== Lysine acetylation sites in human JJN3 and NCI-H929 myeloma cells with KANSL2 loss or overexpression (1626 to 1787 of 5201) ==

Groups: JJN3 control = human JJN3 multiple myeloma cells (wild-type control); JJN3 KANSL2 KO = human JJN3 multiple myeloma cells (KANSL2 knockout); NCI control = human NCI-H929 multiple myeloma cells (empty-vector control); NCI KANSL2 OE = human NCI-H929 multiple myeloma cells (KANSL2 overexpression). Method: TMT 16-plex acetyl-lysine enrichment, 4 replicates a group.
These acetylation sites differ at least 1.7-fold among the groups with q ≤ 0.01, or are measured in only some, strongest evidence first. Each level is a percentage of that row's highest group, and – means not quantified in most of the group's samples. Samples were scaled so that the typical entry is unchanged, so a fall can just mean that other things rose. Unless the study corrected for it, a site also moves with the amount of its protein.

LRRFIP1 K95 Leucine-rich repeat flightless-interacting protein 1 [Q32MZ4]: JJN3 control = 100, JJN3 KANSL2 KO = 67, NCI control = 38, NCI KANSL2 OE = 38
SPCS2 K50 Signal peptidase complex subunit 2 [Q15005]: JJN3 control = 41, JJN3 KANSL2 KO = 39, NCI control = 100, NCI KANSL2 OE = 95
MYH9 K1357 Myosin-9 [P35579]: JJN3 control = 90, JJN3 KANSL2 KO = 100, NCI control = 40, NCI KANSL2 OE = 37
GGT1 K181 Gamma-glutamyltranspeptidase 1 [P19440]: JJN3 control = 94, JJN3 KANSL2 KO = 100, NCI control = 35, NCI KANSL2 OE = 34
H3C15/H3-7 K24 Histone H3.2 [Q71DI3]: JJN3 control = 100, JJN3 KANSL2 KO = 94, NCI control = 42, NCI KANSL2 OE = 42
GPI K466 Glucose-6-phosphate isomerase [P06744]: JJN3 control = 90, JJN3 KANSL2 KO = 100, NCI control = 56, NCI KANSL2 OE = 39
MTX2 K176 Metaxin-2 [O75431]: JJN3 control = 43, JJN3 KANSL2 KO = 38, NCI control = 100, NCI KANSL2 OE = 98
SNAP23 K97 Synaptosomal-associated protein [O00161]: JJN3 control = 70, JJN3 KANSL2 KO = 100, NCI control = 35, NCI KANSL2 OE = 43
HSPB1 K198 Heat shock protein beta-1 [P04792]: JJN3 control = 28, JJN3 KANSL2 KO = 49, NCI control = 84, NCI KANSL2 OE = 100
IRS1 K320 Insulin receptor substrate 1 [P35568]: JJN3 control = 27, JJN3 KANSL2 KO = –, NCI control = 93, NCI KANSL2 OE = 100
OXCT1 K41 Succinyl-CoA:3-ketoacid coenzyme A transferase 1, mitochondrial [P55809]: JJN3 control = 84, JJN3 KANSL2 KO = 100, NCI control = 35, NCI KANSL2 OE = 42
RPL10 K30 Large ribosomal subunit protein uL16 [P27635]: JJN3 control = 46, JJN3 KANSL2 KO = 31, NCI control = 99, NCI KANSL2 OE = 100
ASNS K244 Asparagine synthetase [glutamine-hydrolyzing] [P08243]: JJN3 control = 49, JJN3 KANSL2 KO = 42, NCI control = 100, NCI KANSL2 OE = 97
SHOC2 K36 Leucine-rich repeat protein SHOC-2 [Q9UQ13]: JJN3 control = 35, JJN3 KANSL2 KO = 39, NCI control = 90, NCI KANSL2 OE = 100
ITGB1 K619 Integrin beta-1 [P05556]: JJN3 control = 29, JJN3 KANSL2 KO = 31, NCI control = 100, NCI KANSL2 OE = 80
ALDH1L2 K636 Mitochondrial 10-formyltetrahydrofolate dehydrogenase [Q3SY69]: JJN3 control = 42, JJN3 KANSL2 KO = 41, NCI control = 100, NCI KANSL2 OE = 98
YJU2 K5 Splicing factor YJU2 [Q9BW85]: JJN3 control = 100, JJN3 KANSL2 KO = 99, NCI control = 40, NCI KANSL2 OE = 47
GRPEL1 K127 GrpE protein homolog 1, mitochondrial [Q9HAV7]: JJN3 control = 29, JJN3 KANSL2 KO = 32, NCI control = 67, NCI KANSL2 OE = 100
RPL17 K55 60S ribosomal protein L17 [P18621]: JJN3 control = 27, JJN3 KANSL2 KO = 27, NCI control = 100, NCI KANSL2 OE = 97
ZC3H7B K906 Zinc finger CCCH domain-containing protein 7B [Q9UGR2]: JJN3 control = 48, JJN3 KANSL2 KO = 100, NCI control = 33, NCI KANSL2 OE = 32
HMGN1 K27 Non-histone chromosomal protein HMG-14 [P05114]: JJN3 control = 87, JJN3 KANSL2 KO = 100, NCI control = 49, NCI KANSL2 OE = 41
LDLRAP1 K72 Low density lipoprotein receptor adapter protein 1 [Q5SW96]: JJN3 control = 36, JJN3 KANSL2 KO = 34, NCI control = 75, NCI KANSL2 OE = 100
ZBP1 K118 Z-DNA-binding protein 1 [Q9H171]: JJN3 control = 37, JJN3 KANSL2 KO = 37, NCI control = 100, NCI KANSL2 OE = 85
NCL K102 Nucleolin [P19338]: JJN3 control = 83, JJN3 KANSL2 KO = 100, NCI control = 43, NCI KANSL2 OE = 44
GCDH K371 Glutaryl-CoA dehydrogenase, mitochondrial [Q92947]: JJN3 control = 53, JJN3 KANSL2 KO = 39, NCI control = 97, NCI KANSL2 OE = 100
CAND1 K586 Cullin-associated NEDD8-dissociated protein 1 [Q86VP6]: JJN3 control = 49, JJN3 KANSL2 KO = 46, NCI control = 98, NCI KANSL2 OE = 100
RNASEL K642 2-5A-dependent ribonuclease [Q05823]: JJN3 control = 100, JJN3 KANSL2 KO = 63, NCI control = 37, NCI KANSL2 OE = 41
SON K139 Protein SON [P18583]: JJN3 control = 100, JJN3 KANSL2 KO = 95, NCI control = 44, NCI KANSL2 OE = 39
MT2A/MT1G/MT1X K25 Metallothionein-2 [P02795]: JJN3 control = 30, JJN3 KANSL2 KO = 34, NCI control = 76, NCI KANSL2 OE = 100
MATR3 K571 Matrin-3 [P43243]: JJN3 control = 44, JJN3 KANSL2 KO = 34, NCI control = 100, NCI KANSL2 OE = 100
NUCKS1 K196 Nuclear ubiquitous casein and cyclin-dependent kinase substrate 1 [Q9H1E3]: JJN3 control = 77, JJN3 KANSL2 KO = 100, NCI control = 43, NCI KANSL2 OE = 36
EP300 K1045 Histone acetyltransferase p300 [Q09472]: JJN3 control = 75, JJN3 KANSL2 KO = 100, NCI control = 37, NCI KANSL2 OE = 29
SETBP1 K536 SET-binding protein [Q9Y6X0]: JJN3 control = 41, JJN3 KANSL2 KO = 65, NCI control = 91, NCI KANSL2 OE = 100
PREB K104 Guanine nucleotide-exchange factor SEC12 [Q9HCU5]: JJN3 control = 50, JJN3 KANSL2 KO = 31, NCI control = 100, NCI KANSL2 OE = 87
NMT1 K67 Glycylpeptide N-tetradecanoyltransferase 1 [P30419]: JJN3 control = 86, JJN3 KANSL2 KO = 100, NCI control = 32, NCI KANSL2 OE = 34
ZCCHC7 K72 Zinc finger CCHC domain-containing protein 7 [Q8N3Z6]: JJN3 control = 78, JJN3 KANSL2 KO = 100, NCI control = 41, NCI KANSL2 OE = 45
ZNF292 K2042 Zinc finger protein 292 [O60281]: JJN3 control = 100, JJN3 KANSL2 KO = 91, NCI control = 46, NCI KANSL2 OE = 43
PRPF8 K36 Pre-mRNA-processing-splicing factor 8 [Q6P2Q9]: JJN3 control = 100, JJN3 KANSL2 KO = 84, NCI control = 45, NCI KANSL2 OE = 42
CAP1 K81 Adenylyl cyclase-associated protein 1 [Q01518]: JJN3 control = 100, JJN3 KANSL2 KO = 88, NCI control = 34, NCI KANSL2 OE = 27
ACIN1 K860 Apoptotic chromatin condensation inducer in the nucleus [Q9UKV3]: JJN3 control = 85, JJN3 KANSL2 KO = 100, NCI control = 40, NCI KANSL2 OE = 43
ACTN4 K323 Alpha-actinin-4 [O43707]: JJN3 control = 70, JJN3 KANSL2 KO = 100, NCI control = 39, NCI KANSL2 OE = 40
BCORL1 K768 BCL-6 corepressor-like protein 1 [Q5H9F3]: JJN3 control = 100, JJN3 KANSL2 KO = 61, NCI control = 30, NCI KANSL2 OE = 35
PMPCA K232 Mitochondrial-processing peptidase subunit alpha [Q10713]: JJN3 control = 41, JJN3 KANSL2 KO = 40, NCI control = 100, NCI KANSL2 OE = 95
SMCHD1 K1872 Structural maintenance of chromosomes flexible hinge domain-containing protein 1 [A6NHR9]: JJN3 control = 45, JJN3 KANSL2 KO = 43, NCI control = 85, NCI KANSL2 OE = 100
DLAT K547 Dihydrolipoyllysine-residue acetyltransferase component of pyruvate dehydrogenase complex, mitochondrial [P10515]: JJN3 control = 59, JJN3 KANSL2 KO = 37, NCI control = 93, NCI KANSL2 OE = 100
NCAM1 K852 Neural cell adhesion molecule 1 [A0A087WV75]: JJN3 control = 27, JJN3 KANSL2 KO = 23, NCI control = 100, NCI KANSL2 OE = 96
SULT2B1 K139 Sulfotransferase 2B1 [O00204]: JJN3 control = 100, JJN3 KANSL2 KO = 55, NCI control = 39, NCI KANSL2 OE = 39
SAMD9 K367 Sterile alpha motif domain-containing protein 9 [Q5K651]: JJN3 control = 42, JJN3 KANSL2 KO = 34, NCI control = 97, NCI KANSL2 OE = 100
SMAP K91 Small acidic protein [O00193]: JJN3 control = 74, JJN3 KANSL2 KO = 100, NCI control = 42, NCI KANSL2 OE = 45
TK1 K211 Thymidine kinase, cytosolic [P04183]: JJN3 control = 100, JJN3 KANSL2 KO = 93, NCI control = 32, NCI KANSL2 OE = 29
PGK1 K264 Phosphoglycerate kinase 1 [P00558]: JJN3 control = 30, JJN3 KANSL2 KO = 34, NCI control = 100, NCI KANSL2 OE = 73
PAK1 K63 Non-specific serine/threonine protein kinase [Q13153]: JJN3 control = 71, JJN3 KANSL2 KO = 100, NCI control = 50, NCI KANSL2 OE = 44
CRAT K390 Carnitine O-acetyltransferase [P43155]: JJN3 control = 40, JJN3 KANSL2 KO = 39, NCI control = 100, NCI KANSL2 OE = 97
BLM K129 Bloom syndrome protein [P54132]: JJN3 control = 100, JJN3 KANSL2 KO = 93, NCI control = 35, NCI KANSL2 OE = 45
GTF2I K477 General transcription factor II-I [P78347]: JJN3 control = 47, JJN3 KANSL2 KO = 38, NCI control = 91, NCI KANSL2 OE = 100
SNX2 K116 Sorting nexin-2 [O60749]: JJN3 control = 100, JJN3 KANSL2 KO = 60, NCI control = 31, NCI KANSL2 OE = 34
MANF K123 Mesencephalic astrocyte-derived neurotrophic factor [P55145]: JJN3 control = 34, JJN3 KANSL2 KO = 28, NCI control = 98, NCI KANSL2 OE = 100
PLAG1 K90 Zinc finger protein PLAG1 [Q6DJT9]: JJN3 control = 32, JJN3 KANSL2 KO = 100, NCI control = 91, NCI KANSL2 OE = 63
RPS11 K144 Small ribosomal subunit protein uS17 [P62280]: JJN3 control = 39, JJN3 KANSL2 KO = 30, NCI control = 98, NCI KANSL2 OE = 100
PDIA5 K363 Protein disulfide-isomerase A5 [Q14554]: JJN3 control = 100, JJN3 KANSL2 KO = 92, NCI control = 44, NCI KANSL2 OE = 49
ASNS K478 Asparagine synthetase [glutamine-hydrolyzing] [P08243]: JJN3 control = 39, JJN3 KANSL2 KO = 42, NCI control = 100, NCI KANSL2 OE = 83
PRKDC K2908 DNA-dependent protein kinase catalytic subunit [P78527]: JJN3 control = 97, JJN3 KANSL2 KO = 100, NCI control = 52, NCI KANSL2 OE = 46
ENAH K461 Protein enabled homolog [Q8N8S7]: JJN3 control = 41, JJN3 KANSL2 KO = 39, NCI control = 100, NCI KANSL2 OE = 99
RAN K71 GTP-binding nuclear protein Ran [P62826]: JJN3 control = 46, JJN3 KANSL2 KO = 37, NCI control = 99, NCI KANSL2 OE = 100
H1-4/H1-5 K127 Histone H1.4 [P10412]: JJN3 control = 93, JJN3 KANSL2 KO = 100, NCI control = 51, NCI KANSL2 OE = 30
RPS18 K54 Small ribosomal subunit protein uS13 [P62269]: JJN3 control = 40, JJN3 KANSL2 KO = 31, NCI control = 94, NCI KANSL2 OE = 100
BRPF1 K896 Peregrin [P55201]: JJN3 control = 97, JJN3 KANSL2 KO = 100, NCI control = 33, NCI KANSL2 OE = 32
RPF2 K275 Ribosome production factor 2 homolog [Q9H7B2]: JJN3 control = 40, JJN3 KANSL2 KO = 40, NCI control = 99, NCI KANSL2 OE = 100
HMGCS1 K46 Hydroxymethylglutaryl-CoA synthase, cytoplasmic [Q01581]: JJN3 control = 79, JJN3 KANSL2 KO = 100, NCI control = 40, NCI KANSL2 OE = 38
HMGN4 K71 High mobility group nucleosome-binding domain-containing protein 4 [O00479]: JJN3 control = 80, JJN3 KANSL2 KO = 100, NCI control = 47, NCI KANSL2 OE = 38
ACLY K538 ATP-citrate synthase [P53396]: JJN3 control = 94, JJN3 KANSL2 KO = 100, NCI control = 47, NCI KANSL2 OE = 46
VDAC2 K120 Non-selective voltage-gated ion channel VDAC2 [P45880]: JJN3 control = 47, JJN3 KANSL2 KO = 48, NCI control = 100, NCI KANSL2 OE = 95
LRRC32 K655 Transforming growth factor beta activator LRRC32 [Q14392]: JJN3 control = 42, JJN3 KANSL2 KO = 42, NCI control = 100, NCI KANSL2 OE = 93
HSPA9 K567 Stress-70 protein, mitochondrial [P38646]: JJN3 control = 43, JJN3 KANSL2 KO = 43, NCI control = 91, NCI KANSL2 OE = 100
SMC4 K295 Structural maintenance of chromosomes protein [Q9NTJ3]: JJN3 control = 41, JJN3 KANSL2 KO = 37, NCI control = 84, NCI KANSL2 OE = 100
FKBP2 K45 Peptidyl-prolyl cis-trans isomerase FKBP2 [P26885]: JJN3 control = 33, JJN3 KANSL2 KO = 39, NCI control = 100, NCI KANSL2 OE = 89
CACYBP K143 Calcyclin-binding protein [Q9HB71]: JJN3 control = 23, JJN3 KANSL2 KO = 39, NCI control = 73, NCI KANSL2 OE = 100
ZNF18 K462 Zinc finger protein 18 [P17022]: JJN3 control = 100, JJN3 KANSL2 KO = 78, NCI control = 38, NCI KANSL2 OE = 39
DDX19B K229 ATP-dependent RNA helicase DDX19B [Q9UMR2]: JJN3 control = 100, JJN3 KANSL2 KO = 89, NCI control = 42, NCI KANSL2 OE = 40
RPL3 K294 Large ribosomal subunit protein uL3 [P39023]: JJN3 control = 33, JJN3 KANSL2 KO = 34, NCI control = 83, NCI KANSL2 OE = 100
COPA K1082 Coatomer subunit alpha [P53621]: JJN3 control = 32, JJN3 KANSL2 KO = 35, NCI control = 100, NCI KANSL2 OE = 97
POLA1 K224 DNA polymerase alpha catalytic subunit [P09884]: JJN3 control = 95, JJN3 KANSL2 KO = 100, NCI control = 41, NCI KANSL2 OE = 44
P4HB K207 Protein disulfide-isomerase [P07237]: JJN3 control = 29, JJN3 KANSL2 KO = 21, NCI control = 100, NCI KANSL2 OE = 82
ACADM K279 Medium-chain specific acyl-CoA dehydrogenase, mitochondrial [P11310]: JJN3 control = 37, JJN3 KANSL2 KO = 39, NCI control = 100, NCI KANSL2 OE = 94
ALDH1B1 K280 Aldehyde dehydrogenase X, mitochondrial [P30837]: JJN3 control = 47, JJN3 KANSL2 KO = 27, NCI control = 100, NCI KANSL2 OE = 90
COX4I1 K164 Cytochrome c oxidase subunit 4 isoform 1, mitochondrial [P13073]: JJN3 control = 45, JJN3 KANSL2 KO = 34, NCI control = 100, NCI KANSL2 OE = 85
KHDC4 K553 KH homology domain-containing protein 4 [Q7Z7F0]: JJN3 control = 67, JJN3 KANSL2 KO = 100, NCI control = 36, NCI KANSL2 OE = 39
CDV3 K232 Protein CDV3 homolog [Q9UKY7]: JJN3 control = 100, JJN3 KANSL2 KO = 91, NCI control = 43, NCI KANSL2 OE = 46
PRDX1 K7 Peroxiredoxin-1 [Q06830]: JJN3 control = 94, JJN3 KANSL2 KO = 100, NCI control = 40, NCI KANSL2 OE = 46
SRC K426 Proto-oncogene tyrosine-protein kinase Src [P12931]: JJN3 control = 43, JJN3 KANSL2 KO = 43, NCI control = 100, NCI KANSL2 OE = 95
PLEK K108 Pleckstrin [P08567]: JJN3 control = 100, JJN3 KANSL2 KO = 40, NCI control = 87, NCI KANSL2 OE = 90
WBP4 K10 WW domain-binding protein 4 [O75554]: JJN3 control = 39, JJN3 KANSL2 KO = 55, NCI control = 85, NCI KANSL2 OE = 100
HMGB3 K125 High mobility group protein B3 [O15347]: JJN3 control = 40, JJN3 KANSL2 KO = 41, NCI control = 100, NCI KANSL2 OE = 94
EIF4G3 K243 Eukaryotic translation initiation factor 4 gamma 3 [O43432]: JJN3 control = 91, JJN3 KANSL2 KO = 100, NCI control = 47, NCI KANSL2 OE = 48
NUCKS1 K184 Nuclear ubiquitous casein and cyclin-dependent kinase substrate 1 [Q9H1E3]: JJN3 control = 80, JJN3 KANSL2 KO = 100, NCI control = 48, NCI KANSL2 OE = 41
HMGN4 K82 High mobility group nucleosome-binding domain-containing protein 4 [O00479]: JJN3 control = 100, JJN3 KANSL2 KO = 92, NCI control = 44, NCI KANSL2 OE = 39
P4HA1 K299 Prolyl 4-hydroxylase subunit alpha-1 [P13674]: JJN3 control = 44, JJN3 KANSL2 KO = 26, NCI control = 100, NCI KANSL2 OE = 79
EIF2S1 K87 Eukaryotic translation initiation factor 2 subunit 1 [P05198]: JJN3 control = 39, JJN3 KANSL2 KO = 41, NCI control = 80, NCI KANSL2 OE = 100
SZRD1 K149 SUZ RNA-binding domain-containing [Q7Z422]: JJN3 control = 100, JJN3 KANSL2 KO = 83, NCI control = 44, NCI KANSL2 OE = 35
NAMPT K339 Nicotinamide phosphoribosyltransferase [P43490]: JJN3 control = 38, JJN3 KANSL2 KO = 39, NCI control = 69, NCI KANSL2 OE = 100
C12orf57 K101 Protein C10 [Q99622]: JJN3 control = 100, JJN3 KANSL2 KO = 88, NCI control = 42, NCI KANSL2 OE = 42
SKI K652 Ski oncogene [P12755]: JJN3 control = 38, JJN3 KANSL2 KO = 38, NCI control = 89, NCI KANSL2 OE = 100
BOD1L1 K321 Biorientation of chromosomes in cell division protein 1-like 1 [Q8NFC6]: JJN3 control = 100, JJN3 KANSL2 KO = 89, NCI control = 47, NCI KANSL2 OE = 30
SP110 K394 Sp110 nuclear body protein [Q9HB58]: JJN3 control = 100, JJN3 KANSL2 KO = 77, NCI control = 53, NCI KANSL2 OE = 43
SCRN1 K332 Secernin-1 [Q12765]: JJN3 control = 21, JJN3 KANSL2 KO = 32, NCI control = 100, NCI KANSL2 OE = 72
KDM2A K544 Lysine-specific demethylase 2A [Q9Y2K7]: JJN3 control = 100, JJN3 KANSL2 KO = 97, NCI control = 47, NCI KANSL2 OE = 38
PAK2 K501 Serine/threonine-protein kinase PAK 2 [Q13177]: JJN3 control = 100, JJN3 KANSL2 KO = 89, NCI control = 50, NCI KANSL2 OE = 38
LSP1 K327 Lymphocyte-specific protein 1 [P33241]: JJN3 control = 98, JJN3 KANSL2 KO = 100, NCI control = 46, NCI KANSL2 OE = 42
UFC1 K114 Ubiquitin-fold modifier-conjugating enzyme 1 [Q9Y3C8]: JJN3 control = 45, JJN3 KANSL2 KO = 44, NCI control = 100, NCI KANSL2 OE = 100
PA2G4 K258 Proliferation-associated protein 2G4 [Q9UQ80]: JJN3 control = 40, JJN3 KANSL2 KO = 38, NCI control = 88, NCI KANSL2 OE = 100
PDIA4 K362 Protein disulfide-isomerase A4 [P13667]: JJN3 control = 31, JJN3 KANSL2 KO = 32, NCI control = 100, NCI KANSL2 OE = 97
PRKDC K525 DNA-dependent protein kinase catalytic subunit [P78527]: JJN3 control = 50, JJN3 KANSL2 KO = 36, NCI control = 88, NCI KANSL2 OE = 100
TIMM50 K250 Mitochondrial import inner membrane translocase subunit TIM50 [Q3ZCQ8]: JJN3 control = 52, JJN3 KANSL2 KO = 33, NCI control = 90, NCI KANSL2 OE = 100
HDLBP K494 Vigilin [Q00341]: JJN3 control = 39, JJN3 KANSL2 KO = 38, NCI control = 100, NCI KANSL2 OE = 94
RRP12 K739 RRP12-like protein [Q5JTH9]: JJN3 control = 42, JJN3 KANSL2 KO = 32, NCI control = 83, NCI KANSL2 OE = 100
DLST K152 Dihydrolipoyllysine-residue succinyltransferase component of 2-oxoglutarate dehydrogenase complex, mitochondrial [P36957]: JJN3 control = 69, JJN3 KANSL2 KO = 25, NCI control = 96, NCI KANSL2 OE = 100
TERF2 K297 Telomeric repeat-binding factor 2 [Q15554]: JJN3 control = 76, JJN3 KANSL2 KO = 100, NCI control = 34, NCI KANSL2 OE = 31
NAT10 K426 RNA cytidine acetyltransferase [Q9H0A0]: JJN3 control = 100, JJN3 KANSL2 KO = 94, NCI control = 44, NCI KANSL2 OE = 44
RPF2 K56 Ribosome production factor 2 homolog [Q9H7B2]: JJN3 control = 41, JJN3 KANSL2 KO = 40, NCI control = 93, NCI KANSL2 OE = 100
IRF5 K96 Interferon regulatory factor 5 [Q13568]: JJN3 control = 62, JJN3 KANSL2 KO = 100, NCI control = 39, NCI KANSL2 OE = 37
CHD1 K77 Chromodomain-helicase-DNA-binding protein 1 [O14646]: JJN3 control = 83, JJN3 KANSL2 KO = 100, NCI control = 37, NCI KANSL2 OE = 43
ZBTB38 K850 Zinc finger and BTB domain-containing protein 38 [Q8NAP3]: JJN3 control = 47, JJN3 KANSL2 KO = 43, NCI control = 100, NCI KANSL2 OE = 92
SNRPB K5 Small nuclear ribonucleoprotein-associated proteins B and B' [P14678]: JJN3 control = 42, JJN3 KANSL2 KO = 44, NCI control = 98, NCI KANSL2 OE = 100
ATP5IF1 K49 ATPase inhibitor, mitochondrial [Q9UII2]: JJN3 control = 49, JJN3 KANSL2 KO = 39, NCI control = 100, NCI KANSL2 OE = 77
MICAL1 K381 [F-actin]-monooxygenase MICAL1 [Q8TDZ2]: JJN3 control = 29, JJN3 KANSL2 KO = 32, NCI control = 100, NCI KANSL2 OE = 82
NUP50 K361 Nuclear pore complex protein Nup50 [Q9UKX7]: JJN3 control = 42, JJN3 KANSL2 KO = 33, NCI control = 96, NCI KANSL2 OE = 100
EDF1 K23 Endothelial differentiation-related factor 1 [O60869]: JJN3 control = 66, JJN3 KANSL2 KO = 100, NCI control = 40, NCI KANSL2 OE = 39
HADHA K390 Trifunctional enzyme subunit alpha, mitochondrial [P40939]: JJN3 control = 52, JJN3 KANSL2 KO = 40, NCI control = 100, NCI KANSL2 OE = 82
RPL3 K362 Large ribosomal subunit protein uL3 [P39023]: JJN3 control = 41, JJN3 KANSL2 KO = 31, NCI control = 87, NCI KANSL2 OE = 100
PSMD6 K349 26S proteasome non-ATPase regulatory subunit 6 [Q15008]: JJN3 control = 24, JJN3 KANSL2 KO = 23, NCI control = 100, NCI KANSL2 OE = 95
BRD4 K694 Bromodomain-containing protein 4 [O60885]: JJN3 control = 100, JJN3 KANSL2 KO = 60, NCI control = 40, NCI KANSL2 OE = 42
HDLBP K179 Vigilin [Q00341]: JJN3 control = 42, JJN3 KANSL2 KO = 39, NCI control = 97, NCI KANSL2 OE = 100
RB1 K873 Retinoblastoma-associated protein [P06400]: JJN3 control = 100, JJN3 KANSL2 KO = 64, NCI control = 39, NCI KANSL2 OE = 39
PTPRE K84 Protein-tyrosine-phosphatase [P23469]: JJN3 control = 32, JJN3 KANSL2 KO = 42, NCI control = 79, NCI KANSL2 OE = 100
CD59 K66 CD59 glycoprotein [P13987]: JJN3 control = 29, JJN3 KANSL2 KO = 26, NCI control = 100, NCI KANSL2 OE = 61
APOL1 K372 Apolipoprotein L1 [O14791]: JJN3 control = 97, JJN3 KANSL2 KO = 100, NCI control = 37, NCI KANSL2 OE = 23
EEF1A1P5 K439 Putative elongation factor 1-alpha-like 3 [Q5VTE0]: JJN3 control = 78, JJN3 KANSL2 KO = 100, NCI control = 31, NCI KANSL2 OE = 18
RECQL K637 ATP-dependent DNA helicase Q1 [P46063]: JJN3 control = 97, JJN3 KANSL2 KO = 100, NCI control = 48, NCI KANSL2 OE = 39
HSPA5 K118 Endoplasmic reticulum chaperone BiP [P11021]: JJN3 control = 29, JJN3 KANSL2 KO = 24, NCI control = 100, NCI KANSL2 OE = 83
WIZ K1343 Protein Wiz [O95785]: JJN3 control = 95, JJN3 KANSL2 KO = 100, NCI control = 37, NCI KANSL2 OE = 37
PGK1 K97 Phosphoglycerate kinase 1 [P00558]: JJN3 control = 38, JJN3 KANSL2 KO = 30, NCI control = 100, NCI KANSL2 OE = 76
RPS15A K88 Small ribosomal subunit protein uS8 [P62244]: JJN3 control = 34, JJN3 KANSL2 KO = 30, NCI control = 100, NCI KANSL2 OE = 95
ZMYM4 K345 Zinc finger MYM-type protein 4 [Q5VZL5]: JJN3 control = 54, JJN3 KANSL2 KO = 38, NCI control = 92, NCI KANSL2 OE = 100
FAM120A K110 Constitutive coactivator of PPAR-gamma-like protein 1 [Q9NZB2]: JJN3 control = 55, JJN3 KANSL2 KO = 32, NCI control = 100, NCI KANSL2 OE = 89
SMCHD1 K1026 Structural maintenance of chromosomes flexible hinge domain-containing protein 1 [A6NHR9]: JJN3 control = 42, JJN3 KANSL2 KO = 45, NCI control = 96, NCI KANSL2 OE = 100
H1-5 K168 Histone H1.5 [P16401]: JJN3 control = 100, JJN3 KANSL2 KO = 87, NCI control = 38, NCI KANSL2 OE = 35
ACADVL K298 Very long-chain specific acyl-CoA dehydrogenase, mitochondrial [P49748]: JJN3 control = 44, JJN3 KANSL2 KO = 48, NCI control = 88, NCI KANSL2 OE = 100
HSP90AA1 K585 Heat shock protein HSP 90-alpha [P07900]: JJN3 control = 43, JJN3 KANSL2 KO = 37, NCI control = 84, NCI KANSL2 OE = 100
ZNF275 K170 Zinc finger protein 275 [Q9NSD4]: JJN3 control = 43, JJN3 KANSL2 KO = 46, NCI control = 86, NCI KANSL2 OE = 100
SON K16 Protein SON [P18583]: JJN3 control = 100, JJN3 KANSL2 KO = 98, NCI control = 41, NCI KANSL2 OE = 49
PRRC2C K29 Protein PRRC2C [Q9Y520]: JJN3 control = 98, JJN3 KANSL2 KO = 100, NCI control = 41, NCI KANSL2 OE = 46
UBA2 K472 SUMO-activating enzyme subunit 2 [Q9UBT2]: JJN3 control = 100, JJN3 KANSL2 KO = 98, NCI control = 49, NCI KANSL2 OE = 44
DDX42 K5 ATP-dependent RNA helicase DDX42 [Q86XP3]: JJN3 control = 58, JJN3 KANSL2 KO = 100, NCI control = 33, NCI KANSL2 OE = 30
PSMD1 K123 26S proteasome non-ATPase regulatory subunit 1 [Q99460]: JJN3 control = 44, JJN3 KANSL2 KO = 38, NCI control = 100, NCI KANSL2 OE = 93
HK2 K418 Hexokinase [P52789]: JJN3 control = 49, JJN3 KANSL2 KO = 43, NCI control = 87, NCI KANSL2 OE = 100
SDHB K233 Succinate dehydrogenase [ubiquinone] iron-sulfur subunit, mitochondrial [P21912]: JJN3 control = 50, JJN3 KANSL2 KO = 36, NCI control = 100, NCI KANSL2 OE = 80
PDLIM1 K98 PDZ and LIM domain protein 1 [O00151]: JJN3 control = 88, JJN3 KANSL2 KO = 100, NCI control = 43, NCI KANSL2 OE = 47
HPF1 K19 Histone PARylation factor 1 [Q9NWY4]: JJN3 control = 53, JJN3 KANSL2 KO = 32, NCI control = 86, NCI KANSL2 OE = 100
ACLY K962 ATP-citrate synthase [P53396]: JJN3 control = 84, JJN3 KANSL2 KO = 100, NCI control = 48, NCI KANSL2 OE = 44
THYN1 K69 Thymocyte nuclear protein 1 [Q9P016]: JJN3 control = 55, JJN3 KANSL2 KO = 42, NCI control = 100, NCI KANSL2 OE = 79
ALDH1L2 K89 Mitochondrial 10-formyltetrahydrofolate dehydrogenase [Q3SY69]: JJN3 control = 39, JJN3 KANSL2 KO = 32, NCI control = 95, NCI KANSL2 OE = 100
TOP2B K3 DNA topoisomerase 2-beta [Q02880]: JJN3 control = 100, JJN3 KANSL2 KO = 96, NCI control = 36, NCI KANSL2 OE = 36